**Protein levels across fresh-frozen liver, kidney, brain and testis of adult rats [1-196 of 786]**

Liver, kidney, brain and testis were taken from adult rats, and each organ was split in half so that one half could be fresh-frozen and the other formalin-fixed and paraffin-embedded. This profile uses only the fresh-frozen halves, with proteins measured by label-free data-independent acquisition mass spectrometry. Comparing the four organs shows which proteins are characteristic of each tissue.

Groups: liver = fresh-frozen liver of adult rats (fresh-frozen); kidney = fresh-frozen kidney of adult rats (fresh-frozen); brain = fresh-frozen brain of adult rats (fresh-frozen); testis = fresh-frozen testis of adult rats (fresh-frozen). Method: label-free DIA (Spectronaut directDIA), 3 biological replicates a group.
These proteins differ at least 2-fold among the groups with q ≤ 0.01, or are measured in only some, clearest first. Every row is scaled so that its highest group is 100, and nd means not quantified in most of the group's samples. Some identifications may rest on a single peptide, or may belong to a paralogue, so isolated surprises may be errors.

* Creatine kinase B-type (Ckb) | liver = 1, kidney = 4, brain = 100, testis = 2
* Dihydropyrimidinase-related protein 2 (Dpysl2) | liver = 2, kidney = 5, brain = 100, testis = 5
* Sodium/potassium-transporting ATPase subunit beta-1 (Atp1b1) | liver = 2, kidney = 47, brain = 100, testis = 2
* Sodium/potassium-transporting ATPase subunit alpha-2 (Atp1a2) | liver = 3, kidney = 41, brain = 100, testis = 3
* Catalase (Cat) | liver = 100, kidney = 33, brain = 2, testis = 3
* Pyruvate kinase PKM (Pkm) | liver = 3, kidney = 13, brain = 100, testis = 29
* Catechol O-methyltransferase (Comt) | liver = 100, kidney = 52, brain = 4, testis = 4
* Maleylacetoacetate isomerase (Gstz1) | liver = 100, kidney = 21, brain = 10, testis = 4
* Glutamate dehydrogenase 1, mitochondrial (Glud1) | liver = 100, kidney = 52, brain = 34, testis = 4
* 2-iminobutanoate/2-iminopropanoate deaminase (Rida) | liver = 82, kidney = 100, brain = 3, testis = 4
* Vesicle-fusing ATPase (Nsf) | liver = 5, kidney = 8, brain = 100, testis = 6
* Guanine nucleotide-binding protein G(I)/G(S)/G(T) subunit beta-1 (Gnb1) | liver = 5, kidney = 14, brain = 100, testis = 12
* Fructose-bisphosphate aldolase A (Aldoa) | liver = 6, kidney = 34, brain = 100, testis = 26
* L-lactate dehydrogenase B chain (Ldhb) | liver = 3, kidney = 99, brain = 100, testis = 55
* Long-chain-fatty-acid--CoA ligase 1 (Acsl1) | liver = 100, kidney = 19, brain = 4, testis = 4
* 3-ketoacyl-CoA thiolase A, peroxisomal (Acaa1a) | liver = 100, kidney = 46, brain = 7, testis = 12
* Aldo-keto reductase family 1 member A1 (Akr1a1) | liver = 18, kidney = 100, brain = 7, testis = 9
* Peroxisomal trans-2-enoyl-CoA reductase (Pecr) | liver = 100, kidney = 34, brain = 5, testis = 6
* 11-beta-hydroxysteroid dehydrogenase 1 (Hsd11b1) | liver = 100, kidney = 18, brain = 5, testis = 32
* Epoxide hydrolase 1 (Ephx1) | liver = 100, kidney = 16, brain = 3, testis = 14
* Methanethiol oxidase (Selenbp1) | liver = 100, kidney = 54, brain = 6, testis = 11
* Aminoacylase-1A (Acy1a) | liver = 15, kidney = 100, brain = 7, testis = 4
* Electron transfer flavoprotein subunit beta (Etfb) | liver = 100, kidney = 72, brain = 11, testis = 8
* Cytosolic 10-formyltetrahydrofolate dehydrogenase (Aldh1l1) | liver = 100, kidney = 24, brain = 11, testis = 7
* Isocitrate dehydrogenase [NADP], mitochondrial (Idh2) | liver = 20, kidney = 100, brain = 12, testis = 4
* Adenylate kinase 2, mitochondrial (Ak2) | liver = 100, kidney = 97, brain = 8, testis = 24
* Ester hydrolase C11orf54 homolog (Q5U2Q3) | liver = 46, kidney = 100, brain = 9, testis = 7
* Tubulin alpha-4A chain (Tuba4a) | liver = 10, kidney = 18, brain = 100, testis = 7
* D-beta-hydroxybutyrate dehydrogenase, mitochondrial (Bdh1) | liver = 100, kidney = 6, brain = 10, testis = 6
* Putative protein-lysine deacylase ABHD14B (Abhd14b) | liver = 100, kidney = 69, brain = 12, testis = 9
* Carboxypeptidase Q (Cpq) | liver = 28, kidney = 100, brain = 7, testis = 9
* Glutathione S-transferase Mu 2 (Gstm2) | liver = 97, kidney = 7, brain = 8, testis = 100
* Sodium/potassium-transporting ATPase subunit alpha-1 (Atp1a1) | liver = 10, kidney = 100, brain = 59, testis = 5
* Dynamin-1 (Dnm1) | liver = 6, kidney = 7, brain = 100, testis = 10
* Fumarylacetoacetase (Fah) | liver = 100, kidney = 41, brain = 9, testis = 5
* Electrogenic aspartate/glutamate antiporter SLC25A12, mitochondrial (Slc25a12) | liver = 30, kidney = 33, brain = 100, testis = 9
* Methylmalonate-semialdehyde/malonate-semialdehyde dehydrogenase [acylating], mitochondrial (Aldh6a1) | liver = 74, kidney = 100, brain = 8, testis = 8
* Glutathione S-transferase Mu 1 (Gstm1) | liver = 100, kidney = 4, brain = 13, testis = 37
* Quinone oxidoreductase (Cryz) | liver = 13, kidney = 100, brain = 6, testis = 8
* Cytochrome b5 (Cyb5a) | liver = 100, kidney = 20, brain = 3, testis = 2
* Succinate-semialdehyde dehydrogenase, mitochondrial (Aldh5a1) | liver = 49, kidney = 13, brain = 100, testis = 10
* Nipsnap homolog 1 (Nipsnap1) | liver = 100, kidney = 85, brain = 48, testis = 8
* Na(+)/H(+) exchange regulatory cofactor NHE-RF1 (Nherf1) | liver = 22, kidney = 100, brain = 15, testis = 6
* Omega-amidase NIT2 (Nit2) | liver = 100, kidney = 80, brain = 11, testis = 8
* 2,4-dienoyl-CoA reductase [(3E)-enoyl-CoA-producing], mitochondrial (Decr1) | liver = 100, kidney = 77, brain = 11, testis = 16
* Protein disulfide-isomerase (P4hb) | liver = 100, kidney = 19, brain = 8, testis = 14
* Calcium-transporting ATPase (Atp2b1) | liver = 7, kidney = 16, brain = 100, testis = 13
* Amine oxidase [flavin-containing] B (Maob) | liver = 100, kidney = 11, brain = 46, testis = 11
* Electron transfer flavoprotein subunit alpha, mitochondrial (Etfa) | liver = 100, kidney = 81, brain = 15, testis = 11
* Enoyl-CoA delta isomerase 2 (Eci3) | liver = 79, kidney = 100, brain = 10, testis = 12
* Glutathione reductase (Gsr) | liver = 60, kidney = 100, brain = 21, testis = 11
* Sorbitol dehydrogenase (Sord) | liver = 100, kidney = 65, brain = 6, testis = 12
* 14-3-3 protein eta (Ywhah) | liver = 11, kidney = 18, brain = 100, testis = 29
* Glutaryl-CoA dehydrogenase, mitochondrial (Gcdh) | liver = 95, kidney = 100, brain = 18, testis = 12
* Aldehyde dehydrogenase (Aldh3a2) | liver = 100, kidney = 10, brain = 12, testis = 11
* StAR-related lipid transfer domain containing 10 (Stard10) | liver = 100, kidney = 10, brain = 7, testis = 7
* Aspartate aminotransferase, mitochondrial (Got2) | liver = 99, kidney = 74, brain = 100, testis = 13
* Long-chain specific acyl-CoA dehydrogenase, mitochondrial (Acadl) | liver = 100, kidney = 46, brain = 12, testis = 10
* V-type proton ATPase subunit B, brain isoform (Atp6v1b2) | liver = 11, kidney = 76, brain = 100, testis = 18
* Argininosuccinate lyase (Asl) | liver = 100, kidney = 93, brain = 9, testis = 21
* Collagen type IV alpha 2 chain (Col4a2) | liver = 9, kidney = 100, brain = 14, testis = 15
* Methylglutaconyl-CoA hydratase, mitochondrial (Auh) | liver = 71, kidney = 60, brain = 100, testis = 12
* NAD-dependent protein deacetylase (Sirt2) | liver = 5, kidney = 5, brain = 100, testis = 12
* V-type proton ATPase catalytic subunit A (Atp6v1a) | liver = 11, kidney = 79, brain = 100, testis = 17
* Septin (Septin7) | liver = 12, kidney = 18, brain = 100, testis = 18
* Short-chain specific acyl-CoA dehydrogenase, mitochondrial (Acads) | liver = 100, kidney = 56, brain = 14, testis = 17
* Acad10 | liver = 100, kidney = 58, brain = 11, testis = 44
* Hydroxyacyl-coenzyme A dehydrogenase, mitochondrial (Hadh) | liver = 100, kidney = 71, brain = 10, testis = 22
* Enoyl-CoA delta isomerase 1, mitochondrial (Eci1) | liver = 100, kidney = 73, brain = 12, testis = 17
* Tubulin beta-2A chain (Tubb2a) | liver = 9, kidney = 12, brain = 100, testis = 15
* Cold-inducible RNA-binding protein (Cirbp) | liver = 5, kidney = 16, brain = 20, testis = 100
* Glutathione peroxidase 1 (Gpx1) | liver = 100, kidney = 82, brain = 10, testis = 8
* Protein disulfide-isomerase A4 (Pdia4) | liver = 100, kidney = 19, brain = 12, testis = 50
* Glyoxylate reductase/hydroxypyruvate reductase (Grhpr) | liver = 100, kidney = 90, brain = 12, testis = 17
* Succinate--CoA ligase [GDP-forming] subunit beta, mitochondrial (Suclg2) | liver = 88, kidney = 100, brain = 13, testis = 14
* Aspartate aminotransferase, cytoplasmic (Got1) | liver = 30, kidney = 32, brain = 100, testis = 10
* Triokinase/FMN cyclase (Tkfc) | liver = 100, kidney = 98, brain = 5, testis = 87
* Cytochrome c, somatic (Cycs) | liver = 35, kidney = 100, brain = 43, testis = 13
* Sterol carrier protein 2 (Scp2) | liver = 100, kidney = 24, brain = 14, testis = 16
* Alpha-aminoadipic semialdehyde dehydrogenase (Aldh7a1) | liver = 65, kidney = 100, brain = 10, testis = 11
* Alpha-1,4 glucan phosphorylase (Pygm) | liver = 75, kidney = 15, brain = 100, testis = 13
* Chloride intracellular channel protein (Clic4) | liver = 19, kidney = 100, brain = 28, testis = 10
* V-type proton ATPase subunit (Atp6v0d1) | liver = 11, kidney = 36, brain = 100, testis = 11
* Glutathione S-transferase Mu 7 (Gstm7) | liver = 25, kidney = 5, brain = 37, testis = 100
* Tubulin alpha-1A chain (Tuba1a) | liver = 7, kidney = 13, brain = 100, testis = 30
* V-type proton ATPase subunit G (Atp6v1g1) | liver = 11, kidney = 100, brain = 28, testis = 20
* Acetyl-CoA acyltransferase 2 (Acaa2) | liver = 100, kidney = 41, brain = 4, testis = 19
* Enoyl-CoA hydratase, mitochondrial (Echs1) | liver = 100, kidney = 76, brain = 15, testis = 10
* Delta-aminolevulinic acid dehydratase (Alad) | liver = 100, kidney = 56, brain = 14, testis = 33
* Kynurenine--oxoglutarate transaminase 3 (Kyat3) | liver = 100, kidney = 14, brain = 14, testis = 15
* Rab GDP dissociation inhibitor alpha (Gdi1) | liver = 13, kidney = 14, brain = 100, testis = 14
* ATPase H+ transporting V1 subunit E1 (Atp6v1e1) | liver = 12, kidney = 92, brain = 100, testis = 14
* Tubulin beta-5 chain (Tubb5) | liver = 9, kidney = 15, brain = 100, testis = 28
* Y-box-binding protein 1 (Ybx1) | liver = 63, kidney = 53, brain = 16, testis = 100
* Phospholipid hydroperoxide glutathione peroxidase (Gpx4) | liver = 5, kidney = 6, brain = 4, testis = 100
* Aldo-keto reductase family 1 member B1 (Akr1b1) | liver = 5, kidney = 11, brain = 21, testis = 100
* 14-3-3 protein theta (Ywhaq) | liver = 12, kidney = 25, brain = 100, testis = 59
* Galectin-1 (Lgals1) | liver = 7, kidney = 37, brain = 24, testis = 100
* Heat shock 70 kDa protein 1-like (Hspa1l) | liver = 6, kidney = 12, brain = 8, testis = 100
* Pyruvate carboxylase, mitochondrial (Pc) | liver = 93, kidney = 100, brain = 23, testis = 9
* Tubulin beta-3 chain (Tubb3) | liver = 7, kidney = 13, brain = 100, testis = 31
* Xaa-Pro dipeptidase (Pepd) | liver = 15, kidney = 100, brain = 22, testis = 22
* 3-mercaptopyruvate sulfurtransferase (Mpst) | liver = 78, kidney = 100, brain = 20, testis = 10
* Myristoylated alanine-rich C-kinase substrate (Marcks) | liver = 11, kidney = 17, brain = 100, testis = 25
* Ethe1 | liver = 40, kidney = 100, brain = 14, testis = 14
* AP-2 complex subunit alpha (Ap2a1) | liver = 11, kidney = 18, brain = 100, testis = 27
* Spectrin alpha chain, non-erythrocytic 1 (Sptan1) | liver = 19, kidney = 51, brain = 100, testis = 16
* UTP--glucose-1-phosphate uridylyltransferase (Ugp2) | liver = 100, kidney = 18, brain = 18, testis = 14
* V-type proton ATPase subunit H (Atp6v1h) | liver = 17, kidney = 78, brain = 100, testis = 27
* Carboxymethylenebutenolidase homolog (Cmbl) | liver = 95, kidney = 100, brain = 20, testis = 18
* Cytosolic acyl coenzyme A thioester hydrolase (Acot7) | liver = 8, kidney = 9, brain = 100, testis = 53
* Ras-related protein Ral-A (Rala) | liver = 13, kidney = 32, brain = 100, testis = 29
* Isocitrate dehydrogenase [NADP] cytoplasmic (Idh1) | liver = 100, kidney = 73, brain = 12, testis = 13
* Cytochrome c oxidase subunit NDUFA4 (Ndufa4) | liver = 40, kidney = 100, brain = 76, testis = 11
* CD81 antigen (Cd81) | liver = 19, kidney = 19, brain = 100, testis = 10
* ENSRNOG00000066942 | liver = 58, kidney = 100, brain = 85, testis = 15
* Thiosulfate sulfurtransferase (Tst) | liver = 100, kidney = 60, brain = 10, testis = 13
* 14-3-3 protein gamma (Ywhag) | liver = 17, kidney = 17, brain = 100, testis = 17
* Cytosolic non-specific dipeptidase (Cndp2) | liver = 22, kidney = 100, brain = 28, testis = 17
* Pyruvate dehydrogenase E1 component subunit alpha (Pdha1) | liver = 38, kidney = 96, brain = 100, testis = 8
* Bifunctional epoxide hydrolase 2 (Ephx2) | liver = 53, kidney = 100, brain = 24, testis = 16
* Electron transfer flavoprotein-ubiquinone oxidoreductase, mitochondrial (Etfdh) | liver = 100, kidney = 50, brain = 20, testis = 18
* Guanine nucleotide-binding protein G(I)/G(S)/G(T) subunit beta-2 (Gnb2) | liver = 15, kidney = 32, brain = 100, testis = 20
* Isoaspartyl peptidase/L-asparaginase (Asrgl1) | liver = 5, kidney = 14, brain = 44, testis = 100
* Farnesyl pyrophosphate synthase (Fdps) | liver = 100, kidney = 7, brain = 17, testis = 27
* 3-hydroxyacyl-CoA dehydrogenase type-2 (Hsd17b10) | liver = 100, kidney = 72, brain = 25, testis = 19
* Ppa2 | liver = 65, kidney = 100, brain = 34, testis = 17
* Succinate dehydrogenase [ubiquinone] iron-sulfur subunit, mitochondrial (Sdhb) | liver = 49, kidney = 100, brain = 48, testis = 18
* Serine hydroxymethyltransferase (Shmt2) | liver = 100, kidney = 89, brain = 25, testis = 21
* Endoplasmic reticulum chaperone BiP (Hspa5) | liver = 100, kidney = 31, brain = 19, testis = 67
* Fumarate hydratase, mitochondrial (Fh) | liver = 84, kidney = 100, brain = 51, testis = 18
* Acetyl-CoA acetyltransferase, mitochondrial (Acat1) | liver = 70, kidney = 100, brain = 19, testis = 15
* Isocitrate dehydrogenase [NAD] subunit, mitochondrial (Idh3g) | liver = 18, kidney = 67, brain = 100, testis = 22
* Malate dehydrogenase, cytoplasmic (Mdh1) | liver = 41, kidney = 100, brain = 92, testis = 18
* Isocitrate dehydrogenase [NAD] subunit beta, mitochondrial (Idh3B) | liver = 18, kidney = 59, brain = 100, testis = 20
* Thimet oligopeptidase (Thop1) | liver = 14, kidney = 14, brain = 30, testis = 100
* Adenosylhomocysteinase (Ahcy) | liver = 100, kidney = 26, brain = 14, testis = 18
* Pyridoxal kinase (Pdxk) | liver = 49, kidney = 100, brain = 65, testis = 20
* Histidine triad nucleotide binding protein 2 (Hint2) | liver = 78, kidney = 100, brain = 33, testis = 19
* Aconitate hydratase, mitochondrial (Aco2) | liver = 22, kidney = 100, brain = 84, testis = 19
* Histone H1.1 (H1-1) | liver = 14, kidney = 23, brain = 7, testis = 100
* Spectrin beta chain (Sptbn1) | liver = 22, kidney = 71, brain = 100, testis = 21
* 4-trimethylaminobutyraldehyde dehydrogenase (Aldh9a1) | liver = 100, kidney = 51, brain = 13, testis = 31
* Aldehyde dehydrogenase 1A1 (Aldh1a1) | liver = 59, kidney = 100, brain = 8, testis = 59
* Carbonyl reductase [NADPH] 1 (Cbr1) | liver = 12, kidney = 17, brain = 40, testis = 100
* Protein disulfide-isomerase A6 (Pdia6) | liver = 100, kidney = 29, brain = 23, testis = 61
* Dihydrolipoyllysine-residue succinyltransferase component of 2-oxoglutarate dehydrogenase complex, mitochondrial (Dlst) | liver = 56, kidney = 100, brain = 49, testis = 19
* Carboxypeptidase (Ctsa) | liver = 26, kidney = 100, brain = 9, testis = 10
* Isocitrate dehydrogenase [NAD] subunit alpha, mitochondrial (Idh3a) | liver = 15, kidney = 56, brain = 100, testis = 25
* Glutathione S-transferase alpha-3 (Gsta3) | liver = 100, kidney = 73, brain = 9, testis = 48
* NADH dehydrogenase [ubiquinone] iron-sulfur protein 4, mitochondrial (Ndufs4) | liver = 46, kidney = 100, brain = 79, testis = 22
* Protein ERGIC-53 (Lman1) | liver = 100, kidney = 35, brain = 17, testis = 32
* Septin (Septin6) | liver = 17, kidney = 27, brain = 100, testis = 21
* 2-oxoglutarate dehydrogenase complex component E1 (Ogdh) | liver = 30, kidney = 100, brain = 52, testis = 20
* 60 kDa heat shock protein, mitochondrial (Hspd1) | liver = 90, kidney = 100, brain = 43, testis = 22
* Choline dehydrogenase, mitochondrial (Chdh) | liver = 100, kidney = 53, brain = 21, testis = 10
* Pgm1 | liver = 100, kidney = 40, brain = 57, testis = 19
* Dynamin-1-like protein (Dnm1l) | liver = 19, kidney = 30, brain = 100, testis = 32
* Ras-related C3 botulinum toxin substrate 1 (Rac1) | liver = 21, kidney = 38, brain = 100, testis = 22
* Apoptosis-inducing factor 1, mitochondrial (Aifm1) | liver = 100, kidney = 99, brain = 25, testis = 24
* NADH dehydrogenase [ubiquinone] 1 beta subcomplex subunit 3 (Ndufb3) | liver = 46, kidney = 100, brain = 73, testis = 18
* Methylcrotonoyl-CoA carboxylase subunit alpha, mitochondrial (Mccc1) | liver = 62, kidney = 100, brain = 23, testis = 22
* Methylcrotonoyl-CoA carboxylase beta chain, mitochondrial (Mccc2) | liver = 63, kidney = 100, brain = 24, testis = 27
* Glutathione S-transferase alpha-4 (Gsta4) | liver = 76, kidney = 84, brain = 17, testis = 100
* 14-3-3 protein zeta/delta (Ywhaz) | liver = 16, kidney = 44, brain = 100, testis = 70
* GTPase HRas (Hras) | liver = 25, kidney = 43, brain = 100, testis = 22
* All-trans-retinol 13,14-reductase (Retsat) | liver = 100, kidney = 41, brain = 17, testis = 33
* Medium-chain specific acyl-CoA dehydrogenase, mitochondrial (Acadm) | liver = 100, kidney = 84, brain = 6, testis = 8
* Superoxide dismutase [Cu-Zn] (Sod1) | liver = 100, kidney = 51, brain = 22, testis = 27
* Apolipoprotein A-IV (Apoa4) | liver = 43, kidney = 100, brain = 13, testis = 43
* Cofilin-1 (Cfl1) | liver = 22, kidney = 48, brain = 100, testis = 43
* Adenosine kinase (Adk) | liver = 100, kidney = 31, brain = 20, testis = 27
* Adipocyte plasma membrane-associated protein (Apmap) | liver = 66, kidney = 100, brain = 23, testis = 23
* Non-selective voltage-gated ion channel VDAC1 (Vdac1) | liver = 37, kidney = 100, brain = 83, testis = 12
* Succinate dehydrogenase [ubiquinone] flavoprotein subunit, mitochondrial (Sdha) | liver = 55, kidney = 100, brain = 50, testis = 22
* Kynurenine--oxoglutarate transaminase 1 (Kyat1) | liver = 21, kidney = 100, brain = 18, testis = 14
* Guanine nucleotide-binding protein G(i) subunit alpha-2 (Gnai2) | liver = 22, kidney = 46, brain = 100, testis = 44
* Phosphoserine aminotransferase (Psat1) | liver = 9, kidney = 72, brain = 100, testis = 46
* Msn | liver = 21, kidney = 100, brain = 15, testis = 16
* Peroxisomal multifunctional enzyme type 2 (Hsd17b4) | liver = 100, kidney = 83, brain = 17, testis = 37
* Alpha-ketoglutarate dehydrogenase subunit 4 (Kgd4) | liver = 62, kidney = 100, brain = 56, testis = 22
* 14-3-3 protein beta/alpha (Ywhab) | liver = 19, kidney = 32, brain = 100, testis = 39
* Sfxn1 | liver = 55, kidney = 100, brain = 48, testis = 15
* Endoplasmin (Hsp90b1) | liver = 61, kidney = 25, brain = 16, testis = 100
* NADPH--cytochrome P450 reductase (Por) | liver = 100, kidney = 43, brain = 31, testis = 25
* Haptoglobin (Hp) | liver = 100, kidney = 68, brain = 14, testis = 52
* ATP synthase F(1) complex subunit alpha, mitochondrial (Atp5f1a) | liver = 64, kidney = 100, brain = 74, testis = 25
* S-adenosylmethionine synthase (Mat2a) | liver = 100, kidney = 16, brain = 10, testis = 13
* Citrate synthase (Cs) | liver = 24, kidney = 49, brain = 100, testis = 39
* Acyl-coenzyme A thioesterase 1 (Acot1) | liver = 45, kidney = 100, brain = 19, testis = 25
* C-1-tetrahydrofolate synthase, cytoplasmic (Mthfd1) | liver = 100, kidney = 76, brain = 27, testis = 26
* Mesencephalic astrocyte-derived neurotrophic factor (Manf) | liver = 100, kidney = 29, brain = 22, testis = 87
* Mitochondrial 2-oxoglutarate/malate carrier protein (Slc25a11) | liver = 29, kidney = 71, brain = 100, testis = 22
* Nucleosome assembly protein 1-like 1 (Nap1l1) | liver = 20, kidney = 28, brain = 51, testis = 100
* Ribosome-binding protein 1 (Rrbp1) | liver = 100, kidney = 25, brain = 15, testis = 25
* NADH dehydrogenase [ubiquinone] iron-sulfur protein 6, mitochondrial (Ndufs6) | liver = 57, kidney = 100, brain = 88, testis = 26

Brain-enriched proteins such as brain-type creatine kinase, dihydropyrimidinase-related protein 2, the astrocytic Na+/K+-ATPase alpha-2 subunit and the vesicle-fusing ATPase NSF peak in brain. Liver has the highest levels of peroxisomal and detoxifying enzymes, including catalase, peroxisomal thiolase, Pecr, epoxide hydrolase 1 and 11-beta-hydroxysteroid dehydrogenase 1. Kidney leads for aminoacylase-1A and aldo-keto reductase 1A1, and testis leads for collagen alpha-2(I), which likely reflects its fibrous capsule.